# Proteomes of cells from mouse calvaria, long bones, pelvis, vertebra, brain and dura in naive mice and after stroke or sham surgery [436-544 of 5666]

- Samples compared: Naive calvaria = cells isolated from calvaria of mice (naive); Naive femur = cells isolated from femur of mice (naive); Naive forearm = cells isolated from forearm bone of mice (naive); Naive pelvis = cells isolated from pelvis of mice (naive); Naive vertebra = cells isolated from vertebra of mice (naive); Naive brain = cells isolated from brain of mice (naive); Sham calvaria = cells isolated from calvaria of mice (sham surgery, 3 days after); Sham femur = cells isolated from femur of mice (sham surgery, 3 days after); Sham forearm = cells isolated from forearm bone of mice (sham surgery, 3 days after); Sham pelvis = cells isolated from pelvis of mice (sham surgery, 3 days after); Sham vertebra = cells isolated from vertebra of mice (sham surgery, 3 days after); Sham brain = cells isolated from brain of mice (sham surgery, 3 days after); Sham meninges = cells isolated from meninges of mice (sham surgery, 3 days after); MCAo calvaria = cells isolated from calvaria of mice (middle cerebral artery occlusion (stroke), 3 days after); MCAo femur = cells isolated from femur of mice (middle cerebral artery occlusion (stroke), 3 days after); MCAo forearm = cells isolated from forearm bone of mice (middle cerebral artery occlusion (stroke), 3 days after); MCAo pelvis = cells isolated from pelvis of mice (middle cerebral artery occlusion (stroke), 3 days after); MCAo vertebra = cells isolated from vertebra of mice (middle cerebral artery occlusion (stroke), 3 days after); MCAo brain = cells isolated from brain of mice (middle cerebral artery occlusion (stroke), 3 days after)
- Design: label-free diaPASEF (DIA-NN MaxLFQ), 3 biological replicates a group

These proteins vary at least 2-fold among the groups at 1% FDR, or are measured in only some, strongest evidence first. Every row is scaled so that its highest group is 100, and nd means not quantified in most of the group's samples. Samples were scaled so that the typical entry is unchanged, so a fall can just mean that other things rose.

Gene	Protein id	Protein name	Naive calvaria	Naive femur	Naive forearm	Naive pelvis	Naive vertebra	Naive brain	Sham calvaria	Sham femur	Sham forearm	Sham pelvis	Sham vertebra	Sham brain	Sham meninges	MCAo calvaria	MCAo femur	MCAo forearm	MCAo pelvis	MCAo vertebra	MCAo brain
U2af1	Q9D883	Splicing factor U2AF 35 kDa subunit	41	70	59	62	56	9	28	100	69	66	62	23	26	31	62	60	54	41	7
Adpgk	Q8VDL4	ADP-dependent glucokinase	98	67	75	74	76	13	96	81	100	89	92	11	31	62	91	81	100	82	11
Smpd2	O70572	Sphingomyelin phosphodiesterase 2	11	100	65	84	39	7	nd	67	56	88	23	4	16	9	17	39	49	10	4
Atp2a2	O55143	Sarcoplasmic/endoplasmic reticulum calcium ATPase 2	19	15	14	16	31	90	23	18	17	17	34	100	37	25	16	21	22	50	70
Hgf	Q08048	Hepatocyte growth factor	22	3	5	6	8	9	96	5	7	7	7	12	100	53	2	9	7	18	2
Ndufs1	Q91VD9	NADH-ubiquinone oxidoreductase 75 kDa subunit, mitochondrial	20	20	23	26	93	100	18	18	19	28	74	69	41	19	13	23	22	61	91
Timm9	Q9WV98	Mitochondrial import inner membrane translocase subunit Tim9	9	9	8	10	15	45	10	9	9	12	18	40	10	11	10	11	11	11	100
Uqcrc2	Q9DB77	Cytochrome b-c1 complex subunit 2, mitochondrial	14	11	14	16	73	100	19	11	15	20	59	34	31	13	13	13	17	46	61
Mtco2	P00405	Cytochrome c oxidase subunit 2	18	12	17	17	60	76	21	18	18	28	65	86	28	21	5	18	23	59	100
Atxn2	O70305	Ataxin-2	18	4	4	3	3	3	100	3	7	5	6	4	44	24	6	4	3	8	4
Atp2a1	Q8R429	Sarcoplasmic/endoplasmic reticulum calcium ATPase 1	2	3	16	10	80	nd	8	4	8	14	63	nd	3	11	5	17	10	100	nd
Echdc2	Q3TLP5	Enoyl-CoA hydratase domain-containing protein 2, mitochondrial	nd	6	6	nd	23	100	nd	5	5	5	14	32	9	nd	nd	6	nd	10	41
Lsamp	Q8BLK3	Limbic system-associated membrane protein	nd	nd	nd	nd	<1	41	5	nd	nd	nd	1	44	3	3	nd	nd	1	1	100
Hp	Q61646	Haptoglobin	40	49	45	51	51	nd	63	91	78	83	81	nd	7	74	53	97	100	79	nd
Gstm5	P48774	Glutathione S-transferase Mu 5	15	13	12	15	15	100	13	10	9	9	9	45	24	16	11	9	13	11	52
Nbeal2	Q6ZQA0	Neurobeachin-like protein 2	10	8	9	8	8	48	12	9	9	8	9	100	26	10	15	9	10	9	70
Grn	P28798	Progranulin	14	36	32	35	28	7	73	67	100	97	91	9	26	33	97	83	64	49	20
Comp	Q9R0G6	Cartilage oligomeric matrix protein	39	6	11	8	14	7	100	9	11	7	15	13	73	49	11	12	12	24	4
Fn1	P11276	Fibronectin	67	19	29	22	44	15	100	20	25	25	39	14	94	75	27	37	38	75	6
Ndufb9	Q9CQJ8	NADH dehydrogenase [ubiquinone] 1 beta subcomplex subunit 9	13	9	11	13	43	57	26	11	19	24	71	55	43	19	23	23	24	74	100
Ywhaz	P63101	14-3-3 protein zeta/delta	12	15	15	13	13	53	14	18	17	14	18	72	7	19	7	23	19	15	100
Dlg1	Q811D0	Disks large homolog 1	10	15	12	12	14	82	15	13	15	12	17	91	25	nd	12	11	11	12	100
Nde1/Ndel1	Q9CZA6	Nuclear distribution protein nudE homolog 1	9	19	20	17	15	48	nd	20	16	17	16	64	nd	9	5	10	11	12	100
Gca	Q8VC88	Grancalcin	63	56	73	67	74	16	52	67	69	80	72	9	8	65	91	69	100	74	18
Rpl22	P67984	Large ribosomal subunit protein eL22	55	67	66	69	67	12	43	100	72	60	57	13	31	50	70	82	79	74	17
Sv2a	Q9JIS5	Synaptic vesicle glycoprotein 2A	nd	nd	nd	nd	nd	100	nd	nd	nd	nd	3	59	8	nd	nd	nd	nd	nd	92
Ddah1	Q9CWS0	N(G),N(G)-dimethylarginine dimethylaminohydrolase 1	45	34	41	38	13	72	46	nd	nd	32	16	100	3	18	73	77	42	13	68
Cd44	P15379	CD44 antigen	43	84	68	83	68	6	46	95	89	100	85	7	17	46	50	66	62	49	8
Wipf1	Q8K1I7	WAS/WASL-interacting protein family member 1	25	59	44	51	36	nd	40	94	100	77	55	10	28	34	74	57	40	37	5
Abcb6	Q9DC29	ATP-binding cassette sub-family B member 6	25	26	26	35	53	70	12	18	13	23	33	25	6	32	61	55	45	85	100
Hdgf	P51859	Hepatoma-derived growth factor	37	63	59	58	41	5	49	100	87	75	62	18	28	53	29	72	54	44	19
Tubb4a	Q9D6F9	Tubulin beta-4A chain	7	6	11	7	8	59	4	5	7	10	8	58	9	10	9	11	11	7	100
Nipsnap3a	B1AWZ3	Nipsnap homolog 3A	56	56	55	59	51	nd	nd	47	73	68	41	nd	100	69	24	nd	nd	35	1
Vnn1	Q9Z0K8	Pantetheinase	49	4	6	9	9	7	94	10	8	6	5	13	78	100	10	11	20	38	8
Pdxk	Q8K183	Pyridoxal kinase	18	16	17	17	18	100	15	18	16	15	18	85	35	17	22	15	18	15	99
Ctbp1	O88712	C-terminal-binding protein 1	19	14	17	15	15	100	19	12	13	13	12	35	11	19	13	12	15	16	69
Pura	P42669	Transcriptional activator protein Pur-alpha	11	12	15	11	13	56	12	19	23	17	25	97	22	20	14	18	13	13	100
Eml6	Q5SQM0	Echinoderm microtubule-associated protein-like 6	95	81	100	87	84	18	64	85	66	63	61	11	38	57	28	83	77	50	8
Ywhae	P62259	14-3-3 protein epsilon	17	16	18	17	17	70	18	17	16	14	18	75	19	23	7	24	20	19	100
Gnb2	P62880	Guanine nucleotide-binding protein G(I)/G(S)/G(T) subunit beta-2	13	9	9	9	10	61	13	14	11	11	17	100	15	20	9	16	14	13	77
Eif4a1	P60843	Eukaryotic initiation factor 4A-I	83	62	65	67	54	17	100	83	75	62	64	16	24	81	77	76	87	72	14
Rps25	P62852	Small ribosomal subunit protein eS25	27	48	47	60	51	8	18	100	70	69	44	13	13	18	70	51	44	36	15
Bub3	Q9WVA3	Mitotic checkpoint protein BUB3	100	66	72	70	60	9	73	78	65	62	55	14	30	89	43	74	79	67	9
Opcml	G5E8G3	Opioid-binding protein/cell adhesion molecule-like	nd	nd	nd	nd	nd	57	nd	nd	nd	nd	<1	71	nd	nd	nd	nd	nd	nd	100
C7	D3YXF5	Complement component C7	59	9	13	13	14	11	100	10	11	9	5	12	83	81	18	11	18	35	5
U2af2	P26369	Splicing factor U2AF 65 kDa subunit	53	67	74	66	62	9	47	97	100	97	84	15	40	51	41	83	89	69	13
Plpp3	Q99JY8	Phospholipid phosphatase 3	nd	nd	nd	nd	6	56	nd	3	nd	5	6	100	34	nd	nd	nd	nd	nd	48
Hnrnpa3	Q8BG05	Heterogeneous nuclear ribonucleoprotein A3	55	75	78	65	61	7	79	76	100	96	89	12	42	55	37	80	69	60	17
Synm	Q70IV5	Synemin	nd	<1	<1	nd	5	73	12	nd	<1	1	2	100	1	nd	nd	<1	nd	4	79
Nipsnap2	O55126	Protein NipSnap homolog 2	15	11	17	24	100	91	28	14	18	28	94	69	80	21	13	22	20	99	77
Kif2a	P28740	Kinesin-like protein KIF2A	28	24	25	25	20	100	18	20	20	19	19	64	12	13	19	21	20	17	64
Fubp1	Q91WJ8	Far upstream element-binding protein 1	44	100	75	81	59	10	39	87	85	77	59	14	21	45	62	71	65	46	17
Atf1/Creb1	P81269	Cyclic AMP-dependent transcription factor ATF-1	39	100	81	91	60	11	27	90	64	60	51	nd	24	49	40	87	57	42	10
Slc6a11	P31650	Sodium- and chloride-dependent GABA transporter 3	nd	nd	nd	nd	nd	77	nd	nd	nd	nd	9	100	13	nd	nd	<1	nd	2	77
Atp5f1e	P56382	ATP synthase F(1) complex subunit epsilon, mitochondrial	19	16	16	19	74	99	24	14	11	17	48	36	61	21	18	19	18	59	100
Gm21876	F6XK35	Predicted gene, 21876	13	14	13	12	18	100	nd	11	12	11	20	84	17	13	12	15	10	19	73
Eml5	Q8BQM8	Echinoderm microtubule-associated protein-like 5	95	81	100	87	84	19	64	85	66	63	61	11	38	57	28	86	77	50	8
Myh3/Myh8/Myh6/…	P13541	Myosin-3	<1	3	14	11	93	nd	3	3	9	11	71	nd	1	6	<1	14	7	100	nd
G6pd2/G6pdx	P97324	Glucose-6-phosphate 1-dehydrogenase 2	60	57	70	65	54	15	64	85	92	100	86	11	26	61	60	77	83	68	10
Efcc1	Q9JJF6	EF-hand and coiled-coil domain-containing protein 1	44	10	14	23	66	13	85	13	10	17	26	9	75	100	10	26	25	71	7
Osbpl1a	Q91XL9	Oxysterol-binding protein-related protein 1	36	6	6	7	9	23	100	5	8	6	6	23	63	40	15	4	8	nd	29
Rala	P63321	Ras-related protein Ral-A	6	6	5	6	10	38	6	7	8	5	13	100	11	nd	6	5	7	10	68
Eno2	P17183	Gamma-enolase	nd	11	13	13	8	46	30	49	65	44	11	75	13	9	7	7	8	5	100
Ric8b	Q80XE1	Chaperone Ric-8B	nd	6	6	7	6	56	nd	14	12	9	20	100	11	27	4	16	11	14	75
Rab6a/Rab6b	P35279	Ras-related protein Rab-6A	27	17	18	19	19	100	22	15	10	16	14	38	19	24	13	12	17	15	63
Kras	P32883	GTPase KRas	13	12	13	13	15	72	37	12	17	14	28	100	34	16	8	18	21	26	88
Cnrip1	Q5M8N0	CB1 cannabinoid receptor-interacting protein 1	36	5	5	5	23	100	nd	5	4	7	17	91	21	15	7	9	8	36	88
Lin7c	O88952	Protein lin-7 homolog C	8	12	10	11	12	41	nd	12	11	9	13	47	32	9	7	13	12	8	100
Des	P31001	Desmin	3	5	17	13	100	nd	8	4	12	14	70	nd	nd	7	8	19	12	97	4
Dbn1	Q9QXS6	Drebrin	nd	nd	nd	nd	2	62	nd	nd	nd	nd	3	62	8	nd	nd	nd	nd	nd	100
Lamp2	P17047	Lysosome-associated membrane glycoprotein 2	54	88	80	80	92	12	50	90	76	85	75	13	59	72	60	100	100	86	18
Arhgap35	Q91YM2	Rho GTPase-activating protein 35	52	6	9	11	15	32	100	6	7	7	6	28	90	54	nd	9	9	13	25
Cd34	Q64314	Hematopoietic progenitor cell antigen CD34	5	7	6	5	10	32	12	5	5	7	12	26	13	6	8	5	4	8	100
Rpl38	Q9JJI8	Large ribosomal subunit protein eL38	88	84	88	100	85	25	44	61	40	49	37	6	43	41	42	43	43	44	15
Cd200	O54901	OX-2 membrane glycoprotein	nd	3	nd	nd	8	55	nd	nd	4	nd	8	56	22	nd	6	4	nd	7	100
Pc	Q05920	Pyruvate carboxylase, mitochondrial	16	13	15	26	88	100	nd	12	12	33	81	58	33	nd	25	11	15	35	60
Acadvl	P50544	Very long-chain specific acyl-CoA dehydrogenase, mitochondrial	20	18	22	26	100	17	18	16	18	32	82	13	35	13	18	23	24	75	15
Ssb	P32067	Lupus La protein homolog	55	82	78	76	61	10	44	97	77	78	69	12	32	71	41	100	68	72	14
Snap23	O09044	Synaptosomal-associated protein 23	37	91	75	79	63	8	34	75	100	85	66	12	21	26	32	57	44	33	16
Rprd1b	Q9CSU0	Regulation of nuclear pre-mRNA domain-containing protein 1B	74	100	94	100	84	23	69	76	80	87	65	14	48	79	49	79	78	65	9
Actl6a	Q9Z2N8	Actin-like protein 6A	76	94	89	85	73	10	77	89	83	78	68	14	75	83	60	100	87	74	10
Luc7l2	Q7TNC4	Putative RNA-binding protein Luc7-like 2	43	79	68	72	58	9	51	78	100	81	68	17	33	45	49	67	57	66	9
Wbp2	P97765	WW domain-binding protein 2	13	15	16	16	14	47	16	17	16	16	16	44	9	16	26	21	21	19	100
Cyfip2	Q5SQX6	Cytoplasmic FMR1-interacting protein 2	22	13	17	17	13	100	15	14	15	15	14	57	6	17	6	15	19	16	42
Cox7a2	P48771	Cytochrome c oxidase subunit 7A2, mitochondrial	15	15	19	16	31	75	24	27	30	31	59	86	35	17	11	14	16	22	100
Macroh2a2	Q8CCK0	Core histone macro-H2A.2	11	4	8	5	8	19	9	5	6	5	7	24	100	10	nd	7	5	7	16
Sucla2	Q9Z2I9	Succinate--CoA ligase [ADP-forming] subunit beta, mitochondrial	15	15	17	21	83	100	16	16	15	25	65	72	30	18	14	22	20	64	73
Tagln3	Q9R1Q8	Transgelin-3	nd	nd	nd	nd	2	46	nd	nd	nd	nd	3	61	nd	nd	nd	nd	3	nd	100
Mta2	Q9R190	Metastasis-associated protein MTA2	89	92	95	93	76	14	66	100	93	77	71	14	54	70	70	91	87	80	nd
Chchd3	Q9CRB9	MICOS complex subunit Mic19	8	13	12	12	30	26	7	12	14	13	29	52	17	10	7	13	11	23	100
Dcps	Q9DAR7	m7GpppX diphosphatase	67	89	87	90	68	15	58	73	87	80	72	24	39	59	100	82	86	71	12
Hnrnpu	Q8VEK3	Heterogeneous nuclear ribonucleoprotein U	100	73	78	83	73	13	94	95	90	88	78	16	49	85	46	79	81	77	10
Atl1	Q8BH66	Atlastin-1	nd	nd	nd	nd	5	100	nd	nd	nd	nd	5	75	12	nd	nd	nd	nd	3	64
Eef1d	P57776	Elongation factor 1-delta	43	93	70	78	63	9	36	100	76	74	56	10	18	42	33	70	65	44	25
Ppp1r7	Q3UM45	Protein phosphatase 1 regulatory subunit 7	17	26	26	23	21	58	18	26	23	23	17	57	12	18	30	25	21	18	100
Igkv6-17	P01633	Immunoglobulin kappa chain variable 6-17	32	7	12	12	14	12	79	8	8	7	10	17	90	100	7	14	16	23	6
Nsd1	O88491	Histone-lysine N-methyltransferase, H3 lysine-36 specific	28	20	18	25	23	100	38	12	10	10	12	54	35	60	16	18	15	19	85
Fkbp1a	P26883	Peptidyl-prolyl cis-trans isomerase FKBP1A	8	7	7	9	9	40	10	7	9	9	10	20	9	9	4	8	9	8	100
Eci1	P42125	Enoyl-CoA delta isomerase 1, mitochondrial	23	19	23	30	95	29	23	16	19	29	100	23	51	23	12	23	23	78	24
Epdr1	Q99M71	Mammalian ependymin-related protein 1	24	36	33	31	58	82	8	21	20	23	36	65	100	17	14	18	17	39	82
Acyp2	P56375	Acylphosphatase-2	nd	9	10	14	31	50	nd	7	8	15	26	70	nd	nd	11	12	11	42	100
Myh2	G3UW82	Myosin-2	3	1	10	7	65	nd	4	2	7	11	55	<1	nd	4	4	9	7	100	nd
Ndufa10	Q99LC3	NADH dehydrogenase [ubiquinone] 1 alpha subcomplex subunit 10, mitochondrial	16	16	20	23	83	100	14	17	20	27	82	96	50	20	19	24	23	73	92
Lgals1	P16045	Galectin-1	45	64	62	60	60	10	71	85	100	95	92	12	34	36	46	56	55	47	21
Slc16a7	O70451	Monocarboxylate transporter 2	25	21	22	24	46	4	74	nd	54	62	100	2	43	53	39	36	30	47	2
Amph	Q7TQF7	Amphiphysin	nd	nd	nd	nd	nd	47	nd	nd	nd	nd	<1	60	2	nd	nd	nd	nd	nd	100
Atp5pd	Q9DCX2	ATP synthase peripheral stalk subunit d, mitochondrial	12	17	19	18	55	64	14	17	21	24	43	66	25	12	11	16	18	37	100
Thbs4	Q9Z1T2	Thrombospondin-4	28	6	8	10	11	7	100	11	13	11	12	20	78	38	9	7	10	14	nd
Hnrnpc	Q9Z204	Heterogeneous nuclear ribonucleoproteins C1/C2	82	71	69	81	68	8	63	79	79	86	71	12	53	83	100	80	77	88	15